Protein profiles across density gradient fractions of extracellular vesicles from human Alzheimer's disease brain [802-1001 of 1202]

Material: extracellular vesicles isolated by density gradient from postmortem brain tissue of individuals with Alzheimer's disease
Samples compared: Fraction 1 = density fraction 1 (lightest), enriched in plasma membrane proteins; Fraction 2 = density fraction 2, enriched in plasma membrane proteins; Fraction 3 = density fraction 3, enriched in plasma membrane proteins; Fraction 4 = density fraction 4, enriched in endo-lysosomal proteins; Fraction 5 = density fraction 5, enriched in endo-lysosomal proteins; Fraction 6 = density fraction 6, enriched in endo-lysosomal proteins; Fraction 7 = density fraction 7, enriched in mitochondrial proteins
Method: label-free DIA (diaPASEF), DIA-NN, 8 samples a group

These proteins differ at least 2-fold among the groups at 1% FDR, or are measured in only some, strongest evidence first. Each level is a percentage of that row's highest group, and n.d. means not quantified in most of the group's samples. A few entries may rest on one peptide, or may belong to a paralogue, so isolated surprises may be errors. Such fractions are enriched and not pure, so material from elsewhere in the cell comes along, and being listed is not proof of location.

gene name	protein	Fraction 1	Fraction 2	Fraction 3	Fraction 4	Fraction 5	Fraction 6	Fraction 7
CD47	Leukocyte surface antigen CD47	100	92	65	44	34	43	48
NAE1	NEDD8-activating enzyme E1 regulatory subunit	100	91	76	63	57	41	40
GLIPR2	Golgi-associated plant pathogenesis-related protein 1	100	86	64	43	37	33	35
THEM6	Protein THEM6	36	45	49	52	69	79	100
SELENOT	Thioredoxin reductase-like selenoprotein T	33	42	59	56	70	93	100
TBCA	Tubulin-specific chaperone A	100	97	71	52	42	35	43
HIP1R	Huntingtin-interacting protein 1-related protein	32	41	41	61	95	100	72
TMED7	Transmembrane emp24 domain-containing protein 7	37	55	55	65	65	86	100
PDXK	Pyridoxal kinase	34	45	54	77	100	92	83
FH	Fumarate hydratase, mitochondrial	91	78	58	48	42	48	100
HIBCH	3-hydroxyisobutyryl-CoA hydrolase, mitochondrial	100	87	55	43	41	47	97
PSMA5	Proteasome subunit alpha type-5	83	92	100	54	46	39	42
CRYL1	Lambda-crystallin homolog	100	89	79	53	47	39	36
ESYT2	Extended synaptotagmin-2	39	37	55	72	100	63	65
S100A1	Protein S100-A1	100	80	49	47	45	29	51
ATP8A2/ATP8A1	Phospholipid-transporting ATPase IB	32	100	88	83	70	76	81
AK3	GTP:AMP phosphotransferase AK3, mitochondrial	100	74	62	49	34	37	61
ETFA	Electron transfer flavoprotein subunit alpha, mitochondrial	100	76	58	40	35	36	72
ABLIM1	Actin-binding LIM protein 1	37	31	41	69	100	75	55
FRRS1L	DOMON domain-containing protein FRRS1L	100	63	45	40	43	49	50
EEF1A1/EEF1A1P5	Elongation factor 1-alpha 1	31	41	41	65	100	80	77
SNX1	Sorting nexin-1	38	51	56	79	96	100	87
SLC6A8/SLC6A12/SLC6A11/…	Sodium- and chloride-dependent creatine transporter 1	31	77	70	57	56	78	100
DNAJC6	Auxilin	36	42	64	72	100	81	73
RDX	Radixin	100	94	94	76	65	51	45
RPL7	Large ribosomal subunit protein uL30	38	55	55	49	56	73	100
CAND2/CAND1	Cullin-associated NEDD8-dissociated protein 2	100	95	67	57	41	40	24
ATP2B3	Plasma membrane calcium-transporting ATPase 3	87	100	93	71	60	50	48
TXNL1	Thioredoxin-like protein 1	100	85	72	56	58	56	39
DPP10	Inactive dipeptidyl peptidase 10	73	100	77	54	45	50	59
ETFB	Electron transfer flavoprotein subunit beta	100	69	54	44	34	45	75
GOT2	Aspartate aminotransferase, mitochondrial	100	75	62	45	38	50	100
YWHAG	14-3-3 protein gamma	38	49	58	84	100	87	76
GBA1	Lysosomal acid glucosylceramidase	33	91	100	79	56	55	57
HAPLN2	Hyaluronan and proteoglycan link protein 2	44	44	43	30	34	39	100
UBQLN2/UBQLN1	Ubiquilin-2	100	42	43	58	65	40	31
TIPRL	TIP41-like protein	100	86	76	78	69	49	44
G6PD	Glucose-6-phosphate 1-dehydrogenase	100	84	71	58	50	43	57
ACP1	Low molecular weight phosphotyrosine protein phosphatase	100	93	77	43	42	45	49
GPM6B	Neuronal membrane glycoprotein M6-b	62	100	93	76	80	42	33
SYNGR3	Synaptogyrin-3	41	84	100	99	94	98	79
GABBR2	Gamma-aminobutyric acid type B receptor subunit 2	82	100	82	52	47	49	55
CLU	Clusterin	44	79	100	91	74	69	90
RO60	RNA-binding protein RO60	100	93	67	41	51	46	39
PFN1	Profilin-1	78	100	79	56	52	44	45
CADM2	Cell adhesion molecule 2	100	97	84	60	45	45	44
ITGAV	Integrin alpha-V	92	100	85	57	47	53	54
ARL8B	ADP-ribosylation factor-like protein 8B	32	91	75	100	97	90	97
OTUB1	Ubiquitin thioesterase OTUB1	35	34	52	78	100	80	66
PPM1H	Protein phosphatase 1H	100	78	78	70	62	63	34
REEP5	Receptor expression-enhancing protein 5	47	46	60	82	100	96	85
DLST	Dihydrolipoyllysine-residue succinyltransferase component of 2-oxoglutarate dehydrogenase complex, mitochondrial	53	45	40	33	32	43	100
GMFB	Glia maturation factor beta	95	100	77	51	46	37	36
GLUL	Glutamine synthetase	99	100	86	57	45	45	51
MFSD4A	Major facilitator superfamily domain-containing protein 4A	86	93	100	78	61	48	34
ATP9A	Probable phospholipid-transporting ATPase IIA	43	80	100	86	75	74	78
PTGDS	Prostaglandin-H2 D-isomerase	93	100	82	44	37	41	48
APP	Amyloid-beta precursor protein	42	76	100	88	67	62	54
APRT	Adenine phosphoribosyltransferase	100	73	74	56	54	43	39
CUL5	Cullin-5	100	73	67	57	51	42	38
GRIA2	Glutamate receptor 2	40	68	62	53	61	80	100
DCTN1	Dynactin subunit 1	43	42	45	70	100	86	64
STX12	Syntaxin-12	81	100	96	79	69	57	47
ATP1A2	Sodium/potassium-transporting ATPase subunit alpha-2	46	82	95	82	74	75	100
HEXB	Beta-hexosaminidase subunit beta	92	96	100	73	60	52	43
ACO2	Aconitate hydratase, mitochondrial	92	79	64	44	40	46	100
APEX1	DNA repair nuclease/redox regulator APEX1	100	79	75	52	42	38	33
ISOC1	Isochorismatase domain-containing protein 1	100	97	72	47	45	43	53
RASAL1	RasGAP-activating-like protein 1	100	76	65	71	64	54	45
SMPD3	Sphingomyelin phosphodiesterase 3	82	100	83	57	47	48	45
SLC24A2	Sodium/potassium/calcium exchanger 2	68	100	76	66	65	45	25
GABBR1	Gamma-aminobutyric acid type B receptor subunit 1	93	100	74	53	44	47	57
GRIA1/GRIA2/GRIA3	Glutamate receptor 1	26	61	75	31	42	69	100
NENF	Neudesin	32	63	54	55	66	85	100
CAT	Catalase	81	65	60	47	39	51	100
SIAE	Sialate O-acetylesterase	100	98	97	67	72	46	41
ENAH	Protein enabled homolog	100	82	69	69	65	48	35
PTPRC	Receptor-type tyrosine-protein phosphatase C	69	78	100	88	66	56	43
NINJ1	Ninjurin-1	100	59	45	41	32	37	38
ENPP4	Bis(5'-adenosyl)-triphosphatase ENPP4	44	76	100	82	66	52	44
CSRP1	Cysteine and glycine-rich protein 1	100	85	73	64	69	65	41
EHD1/EHD3	EH domain-containing protein 1	36	55	66	85	100	83	87
SRC	Proto-oncogene tyrosine-protein kinase Src	37	48	61	90	100	95	82
PTPN11	Tyrosine-protein phosphatase non-receptor type 11	100	76	71	70	66	47	44
ATP6V1G2	V-type proton ATPase subunit G 2	80	95	100	83	67	47	32
USO1	General vesicular transport factor p115	32	43	64	80	100	92	90
MAT2B	Methionine adenosyltransferase 2 subunit beta	100	77	69	53	45	44	41
GPX4	Phospholipid hydroperoxide glutathione peroxidase GPX4	82	90	81	59	49	61	100
RTN3	Reticulon-3	46	35	53	82	100	75	77
DPYSL4	Dihydropyrimidinase-related protein 4	100	72	70	65	72	54	42
SV2A	Synaptic vesicle glycoprotein 2A	47	83	100	90	78	76	72
RAB4A/RAB4B	Ras-related protein Rab-4A	73	100	85	45	36	34	34
SH3BGRL2	SH3 domain-binding glutamic acid-rich-like protein 2	98	100	85	93	96	72	44
CLCN3	H(+)/Cl(-) exchange transporter 3	36	94	100	87	78	79	72
VPS45	Vacuolar protein sorting-associated protein 45	42	45	53	80	100	90	73
TUBA4A/TUBA8	Tubulin alpha-4A chain	46	64	67	79	100	97	87
CSNK2B	Casein kinase II subunit beta	46	57	58	75	92	84	100
RPL35A	Large ribosomal subunit protein eL33	30	45	41	52	50	77	100
UBA1	Ubiquitin-like modifier-activating enzyme 1	33	48	62	77	100	88	80
ENTPD1	Ectonucleoside triphosphate diphosphohydrolase 1	76	90	100	77	52	50	45
HSD17B12	Very-long-chain 3-oxoacyl-CoA reductase	37	58	64	63	76	80	100
DCXR	L-xylulose reductase	39	57	60	49	48	60	100
MAPRE3	Microtubule-associated protein RP/EB family member 3	60	45	42	73	100	69	46
ACY1	Aminoacylase-1	100	88	72	53	40	34	39
CASK	Peripheral plasma membrane protein CASK	51	48	68	87	100	85	64
LIN7A/LIN7C	Protein lin-7 homolog A	31	42	60	73	100	91	65
CLTC	Clathrin heavy chain 1	45	68	83	100	100	86	75
TPT1	Translationally-controlled tumor protein	100	75	56	57	57	45	35
AKR7A2	Aflatoxin B1 aldehyde reductase member 2	100	80	72	67	55	50	47
S100B	Protein S100-B	100	68	56	37	30	29	45
EPRS1	Bifunctional glutamate/proline--tRNA ligase	100	92	75	65	68	51	48
MESD	LRP chaperone MESD	49	59	64	67	69	90	100
SLC16A1	Monocarboxylate transporter 1	47	88	100	70	51	51	58
HIBADH	3-hydroxyisobutyrate dehydrogenase, mitochondrial	94	82	58	44	39	50	100
CACYBP	Calcyclin-binding protein	100	90	68	58	50	51	49
BIN1/AMPH	Myc box-dependent-interacting protein 1	100	74	69	70	67	52	39
SCAMP5	Secretory carrier-associated membrane protein 5	60	99	100	94	70	73	42
PSMA3	Proteasome subunit alpha type-3	100	83	76	51	36	41	41
CNTN2	Contactin-2	100	80	68	58	45	38	39
ZMPSTE24	CAAX prenyl protease 1 homolog	43	46	55	56	66	93	100
ABI2	Abl interactor 2	100	79	84	82	88	64	37
UBA3	NEDD8-activating enzyme E1 catalytic subunit	100	68	60	48	41	33	35
SNAP25	Synaptosomal-associated protein 25	62	100	76	60	50	48	51
PAK2	Serine/threonine-protein kinase PAK 2	100	49	53	47	56	34	31
PCSK2	Neuroendocrine convertase 2	63	79	100	100	92	56	42
TUBB3	Tubulin beta-3 chain	100	72	69	83	90	68	46
HSP90AB1/HSP90AB3P	Heat shock protein HSP 90-beta	32	47	61	80	100	91	95
SNRPN	Small nuclear ribonucleoprotein-associated protein N	100	31	31	38	29	29	30
PPP3CA	Protein phosphatase 3 catalytic subunit alpha	71	100	85	63	64	46	39
HSPH1	Heat shock protein 105 kDa	100	86	81	69	60	51	42
ATP2B1/ATP2B4	Plasma membrane calcium-transporting ATPase 1	69	100	75	51	47	46	59
CMTM4	CKLF-like MARVEL transmembrane domain-containing protein 4	76	100	94	94	65	51	48
CUL4B	Cullin-4B	100	78	61	51	50	45	37
HADH	Hydroxyacyl-coenzyme A dehydrogenase, mitochondrial	100	72	57	46	44	50	97
GNA14/GNA11/GNAQ	Guanine nucleotide-binding protein subunit alpha-14	100	76	57	45	52	47	40
VCAN	Versican core protein	90	74	63	42	42	52	100
SEPTIN5	Septin-5	91	80	82	88	100	73	41
NQO1	NAD(P)H dehydrogenase [quinone] 1	85	100	79	57	45	49	54
SEPTIN11	Septin-11	100	84	79	81	85	69	47
ADSS2	Adenylosuccinate synthetase isozyme 2	100	90	76	73	68	62	40
ALCAM	CD166 antigen	100	98	87	67	44	54	55
CNP	2',3'-cyclic-nucleotide 3'-phosphodiesterase	100	66	52	48	52	58	63
CTNND2	Catenin delta-2	53	50	57	71	100	98	92
RYR2	Ryanodine receptor 2	52	33	57	75	100	81	68
DLD	Dihydrolipoyl dehydrogenase, mitochondrial	89	62	51	42	39	45	100
EPHX2	Bifunctional epoxide hydrolase 2	100	80	67	41	40	38	45
PURA	Transcriptional activator protein Pur-alpha	47	61	64	87	82	88	100
H2BC12/H2BC11/H2BC17/…	Histone H2B type 1-K	47	48	53	41	41	56	100
RAN	GTP-binding nuclear protein Ran	79	100	76	65	62	57	48
CARHSP1	Calcium-regulated heat-stable protein 1	100	79	67	57	58	51	37
NPC2	NPC intracellular cholesterol transporter 2	100	83	69	61	45	36	36
ABHD10	Palmitoyl-protein thioesterase ABHD10, mitochondrial	59	55	42	38	36	44	100
FOLH1/FOLH1B	Glutamate carboxypeptidase 2	100	93	68	56	44	60	51
MRAS	Ras-related protein M-Ras	87	100	97	63	50	52	52
TLN2	Talin-2	57	50	60	83	100	87	59
ACOT9	Acyl-coenzyme A thioesterase 9, mitochondrial	42	31	35	35	37	44	100
TCP1	T-complex protein 1 subunit alpha	49	60	72	87	100	96	79
RAB10	Ras-related protein Rab-10	86	100	84	63	61	52	45
RACK1	Small ribosomal subunit protein RACK1	37	63	64	51	50	66	100
PAFAH1B3	Platelet-activating factor acetylhydrolase IB subunit alpha1	58	34	38	60	100	85	41
NAPA	Alpha-soluble NSF attachment protein	61	100	82	57	49	53	55
VAPA	Vesicle-associated membrane protein-associated protein A	100	91	62	71	86	56	43
ATP6V0D1	V-type proton ATPase subunit d 1	67	100	93	65	48	50	53
MAP2	Microtubule-associated protein 2	100	67	61	52	52	47	52
FAHD2B/FAHD2A	Oxaloacetate tautomerase FAHD2B, mitochondrial	100	81	62	47	42	42	97
SELENOF	Selenoprotein F	36	54	66	72	83	95	100
CLTCL1/CLTC	Clathrin heavy chain 2	43	72	93	100	95	89	79
TARS1	Threonine--tRNA ligase 1, cytoplasmic	91	100	73	53	47	46	48
SPARC	SPARC	45	80	96	100	81	82	98
ABCB1	ATP-dependent translocase ABCB1	45	80	100	63	42	39	47
CORO1A	Coronin-1A	39	43	52	66	100	96	62
MAP1LC3A	Microtubule-associated protein 1 light chain 3 alpha	100	78	68	70	62	53	41
MOB1B/MOB1A	MOB kinase activator 1B	100	84	79	69	55	44	35
TUBA1A	Tubulin alpha-1A chain	44	52	67	91	94	100	76
ANXA3	Annexin A3	85	100	99	73	49	49	49
LNPEP	Leucyl-cystinyl aminopeptidase	42	70	100	81	66	64	61
MCTS1	Malignant T-cell-amplified sequence 1	100	76	70	65	60	56	45
UBE2O	(E3-independent) E2 ubiquitin-conjugating enzyme	100	95	90	79	86	57	46
NEFM	Neurofilament medium polypeptide	100	68	57	52	41	38	42
SLC7A14	Solute carrier family 7 member 14	62	90	88	96	100	67	50
PLPBP	Pyridoxal phosphate homeostasis protein	45	38	44	61	100	79	66
BDH2	Dehydrogenase/reductase SDR family member 6	98	100	91	64	49	43	62
PTPRA	Receptor-type tyrosine-protein phosphatase alpha	36	70	95	100	99	92	93
STX7	Syntaxin-7	97	100	84	75	64	51	42
KCTD8	BTB/POZ domain-containing protein KCTD8	100	68	76	65	84	63	34
PRMT5	Protein arginine N-methyltransferase 5	100	83	66	72	65	60	47
GRIA3	Glutamate receptor 3	43	83	71	51	54	71	100
LSM2	U6 snRNA-associated Sm-like protein LSm2	100	76	74	54	49	45	42
PFKM	ATP-dependent 6-phosphofructokinase, muscle type	100	85	74	75	77	60	49
IGHA1	Immunoglobulin heavy constant alpha 1	98	100	79	49	32	44	52
GRIN2B	Glutamate receptor ionotropic, NMDA 2B	84	100	68	52	48	61	84
PSME1	Proteasome activator complex subunit 1	100	89	92	81	61	49	51
CRIP2	Cysteine-rich protein 2	100	50	36	70	100	73	33
ECHS1	Enoyl-CoA hydratase, mitochondrial	82	74	53	43	47	45	100
CLSTN1	Calsyntenin-1	48	67	100	92	62	53	44
HAPLN1	Hyaluronan and proteoglycan link protein 1	57	58	58	49	39	61	100
SERPINH1	Serpin H1	34	65	59	72	68	77	100
DNM1L	Dynamin-1-like protein	37	40	52	73	100	73	58
ACAT1	Acetyl-CoA acetyltransferase, mitochondrial	100	77	65	43	41	46	96
ACADSB	Short/branched chain specific acyl-CoA dehydrogenase, mitochondrial	77	45	40	52	41	41	100